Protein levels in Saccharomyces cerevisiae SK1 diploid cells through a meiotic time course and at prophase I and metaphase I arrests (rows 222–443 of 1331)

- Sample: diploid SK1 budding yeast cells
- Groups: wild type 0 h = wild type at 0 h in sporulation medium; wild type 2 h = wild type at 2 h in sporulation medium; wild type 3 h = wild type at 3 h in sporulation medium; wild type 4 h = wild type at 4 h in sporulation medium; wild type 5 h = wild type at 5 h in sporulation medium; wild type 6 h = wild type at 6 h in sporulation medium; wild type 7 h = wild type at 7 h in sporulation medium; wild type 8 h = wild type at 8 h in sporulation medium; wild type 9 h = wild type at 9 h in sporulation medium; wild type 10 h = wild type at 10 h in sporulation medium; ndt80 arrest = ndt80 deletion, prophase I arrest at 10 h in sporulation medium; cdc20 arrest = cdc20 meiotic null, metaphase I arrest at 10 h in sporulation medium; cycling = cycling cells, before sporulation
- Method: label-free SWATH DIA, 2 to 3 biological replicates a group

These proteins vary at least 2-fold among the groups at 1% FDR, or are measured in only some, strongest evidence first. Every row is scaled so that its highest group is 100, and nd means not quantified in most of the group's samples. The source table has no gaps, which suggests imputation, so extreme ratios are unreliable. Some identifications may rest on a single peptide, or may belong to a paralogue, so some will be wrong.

gene or accession,protein,wild type 0 h,wild type 2 h,wild type 3 h,wild type 4 h,wild type 5 h,wild type 6 h,wild type 7 h,wild type 8 h,wild type 9 h,wild type 10 h,ndt80 arrest,cdc20 arrest,cycling
ECM38,Glutathione hydrolase proenzyme,34,38,41,43,54,58,68,80,92,100,62,90,30
GDB1,Glycogen debranching enzyme,56,65,68,70,67,75,85,77,93,93,80,100,34
YGR130C,Uncharacterized protein YGR130C,45,56,62,64,71,72,75,86,86,100,78,80,31
RLI1,Translation initiation factor RLI1,35,38,37,37,36,33,34,34,34,32,35,33,100
"c(""YBL027W",,51,53,50,51,43,45,40,34,29,29,39,39,100
RKI1,Ribose-5-phosphate isomerase,74,72,77,77,81,78,77,86,82,100,76,66,29
UBC5,Ubiquitin-conjugating enzyme E2-16 kDa,25,35,39,48,57,66,76,93,97,100,68,94,24
"c(""YHL033C",,54,56,55,55,49,47,45,41,35,37,43,43,100
NEW1,[NU+] prion formation protein 1,46,44,44,37,37,35,37,34,35,34,37,40,100
PRP43,Pre-mRNA-splicing factor ATP-dependent RNA helicase PRP43,40,44,37,42,35,36,35,32,28,29,33,35,100
SPS18,Sporulation protein SPS18,27,25,25,24,24,28,44,59,49,42,25,100,22
SDH2,"Succinate dehydrogenase [ubiquinone] iron-sulfur subunit, mitochondrial",98,94,100,93,99,95,87,86,81,90,93,76,27
FLO9,Flocculation protein FLO9,16,14,18,11,9,10,13,15,20,10,13,10,100
YNL015W,PBI2-like protein,94,100,90,79,93,61,78,97,58,98,71,66,14
FLO11,Flocculation protein FLO11,67,64,79,94,100,75,73,86,76,75,73,88,17
EBP2,rRNA-processing protein EBP2,29,34,32,29,29,30,28,28,28,26,32,27,100
TSL1,Trehalose synthase complex regulatory subunit TSL1,94,100,92,93,81,78,75,70,67,68,77,81,36
ARG1,Argininosuccinate synthase,24,33,34,33,33,33,33,33,31,30,29,28,100
POX1,Acyl-coenzyme A oxidase,37,56,61,68,67,74,77,78,88,100,80,95,40
"c(""YDL082W",,48,54,48,49,44,46,40,39,33,36,39,41,100
IMD2/IMD3,Inosine-5'-monophosphate dehydrogenase 2,41,45,42,38,37,35,33,35,27,31,33,30,100
RNR2,Ribonucleoside-diphosphate reductase small chain 1,35,37,36,37,34,38,39,36,38,39,40,40,100
CBF5,H/ACA ribonucleoprotein complex subunit CBF5,36,32,37,36,32,29,29,25,24,26,30,28,100
RPL16B,Large ribosomal subunit protein uL13B,55,56,53,50,46,42,42,38,31,27,40,38,100
"c(""YER131W",,57,62,56,57,51,48,46,43,36,37,45,46,100
CBC2,Nuclear cap-binding protein subunit 2,38,38,34,39,43,47,61,86,88,74,40,100,39
RPA190,DNA-directed RNA polymerase I subunit RPA190,37,34,35,34,32,35,34,30,32,32,37,41,100
AMS1,Alpha-mannosidase,40,48,51,54,59,67,70,81,89,99,82,100,29
GPA2,Guanine nucleotide-binding protein alpha-2 subunit,46,54,66,66,66,74,75,77,86,91,81,100,32
MCR1,NADH-cytochrome b5 reductase 2,96,100,92,85,81,77,70,74,58,62,78,59,28
RDL1,Thiosulfate:glutathione sulfurtransferase,100,79,74,71,84,75,76,83,78,87,70,68,19
PST2,Protoplast secreted protein 2,61,70,71,70,83,76,77,85,91,100,90,81,24
GUA1,GMP synthase [glutamine-hydrolyzing],49,46,41,43,39,37,37,36,35,34,36,33,100
TY1B-NL2/TY1A-OL/TY1B-OL/…,Transposon Ty1-NL2 Gag-Pol polyprotein,86,67,58,57,56,55,45,41,36,36,47,31,100
"c(""YBL072C",,56,55,50,48,42,44,39,36,31,32,41,40,100
KRI1,Protein KRI1,38,35,38,33,35,32,32,34,32,28,33,30,100
RPS29A,Small ribosomal subunit protein uS14A,51,48,42,44,41,40,37,32,30,31,32,33,100
RPA135,DNA-directed RNA polymerase I subunit RPA135,36,34,34,32,31,31,33,28,28,29,31,36,100
YER170W,"GTP:AMP phosphotransferase, mitochondrial",90,94,100,82,86,83,77,79,91,80,91,76,29
RRS1,Regulator of ribosome biosynthesis,23,28,26,24,28,30,26,26,23,25,30,20,100
SPS19,"Peroxisomal 2,4-dienoyl-CoA reductase SPS19 [(3E)-enoyl-CoA-producing]",36,48,53,51,57,61,70,77,100,97,64,99,41
NAN1,NET1-associated nuclear protein 1,32,29,24,28,23,27,29,25,22,23,32,28,100
ARO2,Chorismate synthase ARO2,38,39,40,38,40,35,38,38,38,37,35,32,100
YKL107W,Uncharacterized oxidoreductase YKL107W,38,39,49,53,63,68,74,79,96,98,75,100,38
VAS1,"Valine--tRNA ligase, mitochondrial",45,46,42,42,38,41,37,34,33,33,36,37,100
ZPR1,Zinc finger chaperone ZPR1,48,47,44,44,42,38,39,38,39,36,39,36,100
SSP1,Sporulation-specific protein 1,25,21,25,23,22,21,36,41,41,40,21,100,22
DDI1,DNA damage-inducible protein 1,54,63,63,76,80,85,100,98,91,95,100,95,38
PIL1,Sphingolipid long chain base-responsive protein PIL1,47,59,63,69,72,75,75,84,84,100,77,78,30
YER079W,Uncharacterized protein YER079W,42,50,57,72,78,76,76,84,82,100,78,65,22
"c(""YDL228C",,39,40,33,36,38,34,33,32,29,29,29,27,100
MSI1,Histone-binding protein MSI1,42,38,36,40,48,46,69,89,88,91,50,100,29
RPS7B,Small ribosomal subunit protein eS7B,46,46,43,41,42,38,38,36,35,35,38,32,100
"c(""YDR471W",,52,54,48,48,43,45,40,37,33,33,40,40,100
ATP2,"ATP synthase subunit beta, mitochondrial",88,100,86,92,81,79,73,71,64,68,75,63,34
YJL068C,S-formylglutathione hydrolase,53,54,53,55,63,61,72,85,92,97,65,100,33
ADF1,Antisense of depressing factor protein 1,11,13,16,12,10,11,14,15,20,16,14,11,100
ELP3,Elongator complex protein 3,37,38,37,31,31,32,36,32,34,38,38,29,100
ARA1,D-arabinose dehydrogenase [NAD(P)+] heavy chain,90,94,93,100,99,98,93,94,90,93,95,86,40
SOF1,Protein SOF1,39,31,30,29,32,31,30,29,26,26,33,32,100
DMC1,Meiotic recombination protein DMC1,32,30,38,54,75,86,86,84,66,61,100,54,33
PYC1,Pyruvate carboxylase 1,84,94,95,100,95,100,94,92,78,82,87,94,30
"c(""YOR234C",,53,58,51,52,45,46,44,39,32,34,44,43,100
ATP1,"ATP synthase subunit alpha, mitochondrial",94,100,92,88,86,82,75,71,62,63,78,67,36
"c(""YHR099W",,45,57,61,69,76,77,83,88,86,100,81,86,19
DRS1,ATP-dependent RNA helicase DRS1,32,32,31,32,29,27,25,28,28,27,38,35,100
MDH2,"Malate dehydrogenase, cytoplasmic",90,100,97,97,89,91,85,80,67,69,92,77,26
"c(""YHR203C",,60,60,56,55,48,50,45,41,36,35,46,44,100
TRM1,"tRNA (guanine(26)-N(2))-dimethyltransferase, mitochondrial",44,39,42,36,33,34,33,32,36,30,32,31,100
DCI1,"Delta(3,5)-Delta(2,4)-dienoyl-CoA isomerase",30,35,40,41,43,47,60,60,90,100,54,89,35
LDO16,Lipid droplet organization protein LDO16,27,32,35,45,44,55,82,67,43,60,61,100,24
GAR1,H/ACA ribonucleoprotein complex subunit GAR1,40,51,43,46,35,35,36,32,28,31,33,37,100
APE2,"Aminopeptidase 2, mitochondrial",48,52,54,56,56,59,71,72,78,82,65,100,40
RRP5,rRNA biogenesis protein RRP5,42,36,38,37,35,37,35,33,31,32,37,41,100
UFD1,Ubiquitin fusion degradation protein 1,44,42,45,50,59,66,71,80,98,91,100,99,40
SAS10,Something about silencing protein 10,41,35,35,38,40,35,35,32,33,32,36,35,100
"c(""YGR214W",,52,53,46,49,44,42,41,40,35,39,38,35,100
TMA16,Translation machinery-associated protein 16,33,26,25,21,27,24,20,20,21,22,23,19,100
ATP5,"ATP synthase subunit 5, mitochondrial",95,100,91,92,89,84,79,81,72,85,86,66,32
TMA10,Translation machinery-associated protein 10,33,100,89,76,74,61,58,55,32,32,55,32,16
PHO3,Constitutive acid phosphatase,37,35,35,34,31,33,31,35,38,36,32,29,100
RPS1B,Small ribosomal subunit protein eS1B,51,51,50,51,43,41,41,37,32,33,39,40,100
ROK1,ATP-dependent RNA helicase ROK1,38,28,29,40,27,25,23,27,27,24,31,31,100
PUT2,"Delta-1-pyrroline-5-carboxylate dehydrogenase, mitochondrial",92,100,95,90,91,85,84,79,72,75,82,69,36
YGP1,Protein YGP1,81,86,89,86,77,88,86,99,100,95,100,86,16
ERG25,C-4 methylsterol oxidase ERG25,31,19,22,19,22,26,31,26,21,21,38,15,100
"c(""YJL177W",,50,56,54,50,46,43,45,39,32,35,42,44,100
SWM1,Anaphase-promoting complex subunit SWM1,25,29,25,31,28,38,50,73,78,86,27,100,24
SYG1,Protein SYG1,46,46,47,42,40,40,34,37,30,31,39,37,100
ATP3,"ATP synthase subunit gamma, mitochondrial",99,100,92,88,90,84,79,81,73,81,88,70,34
RPL32,Large ribosomal subunit protein eL32,55,59,52,52,46,45,42,37,32,31,43,42,100
DYS1,Deoxyhypusine synthase,46,43,43,42,43,39,40,38,37,37,40,38,100
DIM1,Dimethyladenosine transferase,46,22,23,20,26,19,17,18,21,26,25,19,100
SDS24,Protein SDS24,71,87,89,95,90,93,97,94,84,82,100,97,35
YDR341C,"Arginine--tRNA ligase, cytoplasmic",48,48,46,45,41,42,42,39,38,37,40,43,100
PRE4,Proteasome subunit beta type-7,54,56,64,65,77,77,87,94,96,92,100,93,35
DRE2,Fe-S cluster assembly protein DRE2,29,29,33,28,27,25,28,29,33,25,30,24,100
RPL5,Large ribosomal subunit protein uL18,53,56,52,47,46,47,46,42,36,37,44,42,100
RPL13B,Large ribosomal subunit protein eL13B,58,61,54,58,52,51,46,40,33,34,42,42,100
ARI1,NADPH-dependent aldehyde reductase ARI1,40,37,30,30,27,23,25,25,27,23,25,22,100
RPS15,Small ribosomal subunit protein uS19,50,49,49,46,43,44,39,36,34,36,37,39,100
ODC2,Mitochondrial 2-oxodicarboxylate carrier 2,28,35,36,36,36,31,32,30,28,27,34,29,100
SSZ1,Ribosome-associated complex subunit SSZ1,56,54,51,51,51,49,47,47,44,45,46,41,100
OM45,Mitochondrial outer membrane protein OM45,87,100,100,91,92,89,84,81,75,86,84,76,31
RPS5,Small ribosomal subunit protein uS7,56,51,52,50,47,46,43,44,37,35,42,36,100
BMH2,Protein BMH2,48,60,63,70,82,83,87,96,97,100,79,90,33
SRX1,Sulfiredoxin,29,52,60,60,97,82,83,88,82,84,100,78,29
SPB1,27S pre-rRNA (guanosine(2922)-2'-O)-methyltransferase,30,22,30,30,20,27,30,19,18,18,28,33,100
DED81,"Asparagine--tRNA ligase, cytoplasmic",52,52,47,45,43,43,41,41,41,38,40,42,100
"c(""YDR450W",,59,59,52,55,51,48,44,41,37,39,44,41,100
SSE2,Heat shock protein homolog SSE2,52,56,60,70,71,90,95,93,100,98,96,100,38
NOC2,Nucleolar complex protein 2,30,30,33,31,31,34,39,29,32,32,35,35,100
"c(""YBR048W",,57,60,52,56,44,46,43,37,35,36,42,40,100
SRC1,Inner nuclear membrane protein SRC1,20,21,18,21,16,18,48,46,59,100,16,93,24
YOR283W,Broad-specificity phosphatase YOR283W,21,27,25,19,21,19,18,22,25,24,25,19,100
PRT1,Eukaryotic translation initiation factor 3 subunit B,60,57,54,52,49,48,47,45,43,43,45,44,100
YPQ1,Vacuolar lysine transporter YPQ1,22,20,28,26,22,19,28,24,33,36,13,39,100
NOP53,Ribosome biogenesis protein NOP53,49,42,50,44,39,40,37,39,42,37,40,34,100
GLC3,"1,4-alpha-glucan-branching enzyme",62,73,78,79,82,84,90,84,93,99,93,100,34
CRP1,Cruciform DNA-recognizing protein 1,39,48,52,54,59,73,74,81,92,100,77,88,45
YGR273C,Uncharacterized protein YGR273C,29,24,33,29,31,26,31,64,92,100,25,95,23
"c(""YDR385W",,70,67,59,56,51,50,46,42,38,39,46,43,100
YHR138C,Uncharacterized protein YHR138C,48,57,62,65,75,71,66,85,81,100,72,62,19
GOR1,Glyoxylate reductase 1,100,96,95,96,99,93,94,94,86,94,95,86,32
ATG7,Ubiquitin-like modifier-activating enzyme ATG7,32,42,49,56,60,78,82,77,74,75,86,100,35
NDE1,"External NADH-ubiquinone oxidoreductase 1, mitochondrial",55,34,31,32,32,35,34,34,35,35,46,37,100
NOG1,Nucleolar GTP-binding protein 1,28,26,29,25,25,25,25,24,25,24,25,24,100
HTZ1,Histone H2A.Z,36,45,48,53,60,72,74,74,72,82,72,100,44
ATG8,Autophagy-related protein 8,28,33,34,44,55,52,65,59,81,100,63,59,26
RPL6B,Large ribosomal subunit protein eL6B,56,57,50,51,46,45,40,37,34,36,41,38,100
HIM1,Protein HIM1,28,26,31,27,29,25,31,39,73,65,25,100,23
"c(""YDL083C",,57,58,54,56,52,48,45,44,37,38,44,43,100
TUB2,Tubulin beta chain,40,41,46,53,61,66,81,86,84,82,78,100,46
"c(""YER056C-A",,59,63,54,54,47,49,44,39,29,35,42,41,100
RNY1,Ribonuclease T2-like,36,42,60,50,55,62,81,82,80,100,85,85,29
"c(""YBR079C",,42,39,36,35,34,37,39,35,33,27,36,40,100
"c(""YAR050W",,83,69,59,68,75,74,52,85,93,100,73,90,21
YRO2,Protein YRO2,100,41,23,12,9,12,7,7,8,7,10,7,10
TPS2,Trehalose-phosphatase,100,100,92,91,79,72,67,57,52,52,64,56,41
RPL38,Large ribosomal subunit protein eL38,54,53,49,48,43,45,41,40,34,39,41,38,100
YBR056W,Uncharacterized glycosyl hydrolase YBR056W,65,70,73,74,76,79,86,79,82,86,93,100,38
ATP15,"ATP synthase subunit epsilon, mitochondrial",100,87,74,73,75,67,54,68,57,67,58,48,26
"c(""YER074W",,55,56,56,52,48,48,45,41,40,41,40,41,100
CPR2,Peptidyl-prolyl cis-trans isomerase B,42,39,36,45,52,57,57,76,96,100,67,78,31
LPD1,"Dihydrolipoyl dehydrogenase, mitochondrial",72,74,80,85,90,93,92,99,95,100,92,80,37
CRR1,Probable glycosidase CRR1,33,27,33,31,29,29,38,46,86,100,30,85,27
ARO3,"Phospho-2-dehydro-3-deoxyheptonate aldolase, phenylalanine-inhibited",30,36,42,44,47,49,50,52,56,55,45,43,100
RPL22A,Large ribosomal subunit protein eL22A,45,46,43,39,43,36,36,35,31,33,33,30,100
YGL117W,Uncharacterized protein YGL117W,10,15,28,11,10,11,9,13,16,15,13,10,100
ICL2,Mitochondrial 2-methylisocitrate lyase ICL2,37,51,55,60,74,77,95,100,96,94,91,89,38
THR4,Threonine synthase,48,48,49,46,45,45,45,43,44,41,43,45,100
"c(""YLR441C",,64,66,58,60,51,49,49,44,37,40,46,45,100
RPS3,Small ribosomal subunit protein uS3,63,62,55,56,54,49,47,45,38,38,46,39,100
HRR25,Casein kinase I homolog HRR25,34,35,35,34,31,36,50,62,68,66,33,100,44
SOL1,6-phosphogluconolactonase-like protein 1,43,48,47,47,50,50,51,64,92,100,49,51,24
RPL17B,Large ribosomal subunit protein uL22B,46,47,41,46,40,41,36,30,28,30,37,36,100
BNA1,"3-hydroxyanthranilate 3,4-dioxygenase",31,29,32,31,27,27,33,38,37,45,38,33,100
MRPL39,Large ribosomal subunit protein bL33m,100,90,80,78,60,51,38,43,37,42,48,40,85
YMR090W,UPF0659 protein YMR090W,50,61,63,66,75,79,84,91,84,100,85,87,29
RGI1,Respiratory growth induced protein 1,94,100,89,91,90,89,85,90,79,91,72,66,23
"c(""YER081W",,35,40,38,39,39,40,44,43,44,49,41,61,100
MAK5,ATP-dependent RNA helicase MAK5,41,39,45,36,35,37,38,41,39,38,41,34,100
RPL25,Large ribosomal subunit protein uL23,52,52,53,49,47,48,45,42,38,40,47,43,100
LSO1,Protein LSO1,100,93,94,91,93,65,58,35,25,33,53,31,25
HOP2,Homologous-pairing protein 2,28,29,28,49,72,79,85,96,79,83,100,81,31
ALD2,Aldehyde dehydrogenase [NAD(P)+] 1,56,65,67,68,79,77,85,84,96,100,80,83,32
YTM1,Ribosome biogenesis protein YTM1,38,44,41,36,46,38,38,35,39,42,41,38,100
NOP15,Ribosome biogenesis protein 15,37,32,30,31,30,33,30,29,33,30,30,29,100
CCW14,Covalently-linked cell wall protein 14,25,37,38,54,73,65,72,81,100,84,59,74,29
LEU1,3-isopropylmalate dehydratase,19,35,39,40,44,49,51,49,47,47,38,34,100
INH1,"F(1)-ATPase inhibitor IF(1), mitochondrial",100,99,80,69,76,68,56,71,55,71,64,54,21
NOP2,25S rRNA (cytosine(2870)-C(5))-methyltransferase,38,38,38,39,37,39,38,42,42,45,39,48,100
ARE2,Sterol O-acyltransferase 2,32,41,48,51,61,78,97,81,74,74,83,100,41
CPA1,Carbamoyl phosphate synthase arginine-specific small chain,48,34,39,33,30,29,28,32,36,32,33,26,100
RBG1,Ribosome-interacting GTPase 1,56,39,42,40,40,33,34,33,38,35,37,31,100
GRS1,"Glycine--tRNA ligase 1, mitochondrial",62,60,55,53,53,52,49,48,47,47,49,46,100
PDE1,"3',5'-cyclic-nucleotide phosphodiesterase 1",38,32,40,36,40,42,47,53,91,77,50,100,27
YNL108C,Uncharacterized protein YNL108C,65,53,60,45,47,41,39,42,36,38,37,28,100
MEU1,S-methyl-5'-thioadenosine phosphorylase,27,27,35,29,25,22,21,24,24,24,23,21,100
DBP9,ATP-dependent RNA helicase DBP9,38,35,44,34,31,33,32,33,34,37,38,38,100
CDC16,Anaphase-promoting complex subunit CDC16,34,29,35,32,31,29,37,56,68,66,28,100,26
GRE3,NADPH-dependent aldose reductase GRE3,82,92,93,96,93,94,92,99,89,97,100,92,33
SDH1,"Succinate dehydrogenase [ubiquinone] flavoprotein subunit, mitochondrial",96,96,100,92,90,83,73,70,71,74,84,70,29
SSA1,Heat shock protein SSA1,76,82,79,87,89,97,97,95,93,100,94,90,32
"c(""YDL178W",,13,31,27,13,10,14,9,19,14,19,10,27,100
STM1,Suppressor protein STM1,54,55,44,46,50,44,44,41,33,34,40,35,100
AYR1,NADPH-dependent 1-acyldihydroxyacetone phosphate reductase,59,69,81,82,78,88,92,92,91,80,84,100,36
"c(""YGR032W",,49,37,40,33,33,38,39,46,60,70,30,84,100
PRE1,Proteasome subunit beta type-4,49,59,59,69,77,89,92,99,96,100,99,92,44
"c(""YML085C",,45,47,50,55,63,70,80,87,78,84,80,100,49
GCV2,"Glycine dehydrogenase (decarboxylating), mitochondrial",53,66,69,76,82,86,99,100,100,98,87,90,37
"c(""YFR031C-A",,64,70,62,62,55,55,54,49,44,40,52,52,100
RNP1,Ribonucleoprotein 1,38,38,36,45,57,75,88,84,80,100,76,93,38
KGD1,"2-oxoglutarate dehydrogenase, mitochondrial",100,100,94,84,83,82,81,81,77,76,83,81,31
RFS1,Protein RFS1,76,80,84,83,88,83,92,93,89,100,100,100,37
ATP7,"ATP synthase subunit d, mitochondrial",100,97,88,87,90,83,81,81,73,78,76,65,35
CDC28,Cyclin-dependent kinase 1,53,51,51,56,62,65,70,82,87,83,73,100,46
GAS2,"1,3-beta-glucanosyltransferase GAS2",32,30,35,31,32,29,32,43,64,67,29,100,27
FRE1,Ferric/cupric reductase transmembrane component 1,36,36,40,32,31,32,34,37,44,35,34,30,100
IPI3,Pre-rRNA-processing protein IPI3,41,37,36,42,40,34,36,39,36,34,39,35,100
ARO7,Chorismate mutase,50,50,45,46,48,49,49,49,48,50,44,41,100
THS1,"Threonine--tRNA ligase, cytoplasmic",57,56,55,52,50,50,48,47,46,46,47,47,100
NIP1,Eukaryotic translation initiation factor 3 subunit C,51,48,50,45,42,43,44,37,37,34,43,44,100
DAK1,Dihydroxyacetone kinase 1,85,88,91,90,91,95,92,93,94,94,94,100,41
NOP1,rRNA 2'-O-methyltransferase fibrillarin,48,50,43,40,43,42,41,33,34,31,36,37,100
SOD2,"Superoxide dismutase [Mn], mitochondrial",58,61,60,64,72,72,73,79,76,100,73,72,28
ERG1,Squalene epoxidase ERG1,40,38,44,40,37,39,38,40,44,43,38,33,100
GPX2,Glutathione peroxidase-like peroxiredoxin 2,42,44,45,44,42,41,38,44,46,43,41,38,100
KRE33,RNA cytidine acetyltransferase,30,29,31,30,24,23,42,30,38,38,40,49,100
TRP5,Tryptophan synthase,53,52,51,52,49,49,48,47,46,46,47,47,100
ECM19,Protein ECM19,100,68,68,53,52,41,32,37,38,41,38,32,70
ECM11,Protein ECM11,38,40,37,37,51,69,83,82,64,70,100,66,39
FMS1,Polyamine oxidase FMS1,34,38,48,52,39,66,76,79,97,94,83,100,30
SNQ2,Protein SNQ2,42,46,40,39,39,38,39,34,42,39,39,35,100
SNU13,13 kDa ribonucleoprotein-associated protein,50,46,45,46,45,41,38,41,40,43,37,30,100
"c(""YBR244W",,73,66,77,78,80,93,80,97,91,96,100,84,23
REC8,Meiotic recombination protein REC8,33,36,46,70,77,91,92,67,54,43,100,88,38
FRS2,Phenylalanine--tRNA ligase alpha subunit,59,56,54,53,51,50,49,51,53,50,46,51,100
YHB1,Flavohemoprotein,100,92,81,76,75,70,67,64,60,61,52,42,67
"c(""YIR031C",,89,84,92,84,91,95,98,88,89,97,100,90,22
SMC3,Structural maintenance of chromosomes protein 3,37,37,45,55,57,68,70,60,54,51,72,100,36
SDH8,"Succinate dehydrogenase assembly factor 4, mitochondrial",100,95,69,72,68,60,57,65,62,73,60,53,23